Title: Serum ether-linked phosphatidylcholines and lysophospholipids in mice fed high-fat diet with or without deoxycholic acid

This experiment compared serum lipids from male C57BL/6 mice given chow or a lard-based high-fat diet for nine months, with or without the secondary bile acid deoxycholic acid in their drinking water. The bile acid was meant to model gastroesophageal reflux, and the high-fat diet to model obesity. Positive-mode targeted HILIC LC-MS/MS covered ether-linked phosphatidylcholines (plasmanyl O- and plasmenyl P-forms) and lyso-phospholipids.

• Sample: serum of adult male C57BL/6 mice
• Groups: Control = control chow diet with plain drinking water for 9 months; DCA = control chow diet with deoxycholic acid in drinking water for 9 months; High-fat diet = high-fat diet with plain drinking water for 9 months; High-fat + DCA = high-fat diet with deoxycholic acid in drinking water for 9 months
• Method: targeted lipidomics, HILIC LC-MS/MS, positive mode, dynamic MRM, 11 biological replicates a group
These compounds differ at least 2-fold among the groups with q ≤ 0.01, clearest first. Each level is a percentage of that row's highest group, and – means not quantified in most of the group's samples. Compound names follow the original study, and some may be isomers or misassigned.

Metabolite,Control,DCA,High-fat diet,High-fat + DCA
PC O-34:3,100,92,17,23
PC P-34:2,100,92,18,23
PC P-38:0,81,100,24,29
LPC 20:4,38,21,100,72
PC P-38:1,100,92,28,34
PC O-38:2,100,94,28,34
PC P-34:3,96,100,26,33
PC P-36:5,100,90,30,37
LPE 20:4,80,32,100,87
PC P-40:0 or PC O-40:1,41,37,100,70
PC P-34:1,69,100,31,35
LPC 22:0,46,33,100,62
PC O-36:3,66,100,38,50
PC P-32:0,61,100,39,46
PC O-34:2,67,100,34,36
LPC 18:0,65,42,100,77
LPC 24:0,65,43,100,60
LPC 26:0,39,40,100,72
LPC 16:1,60,100,41,47
LPE 16:1,69,100,40,43
LPC 22:4,65,41,100,73
LPC 14:0,68,100,42,52
LPE 20:5,100,57,37,44

Most ether-linked phosphatidylcholines, such as PC O-34:3 and PC P-34:2, are highest in the two chow groups and fall to roughly a fifth to a half of that level on high-fat diet, though PC P-40:0 or O-40:1 instead peaks on high-fat diet. Several saturated and very-long-chain lysophosphatidylcholines (LPC 18:0, 22:0, 24:0, 26:0), as well as LPC 20:4, peak instead in the high-fat group on plain water. O- and P-linked species of the same mass are not always separable by this method.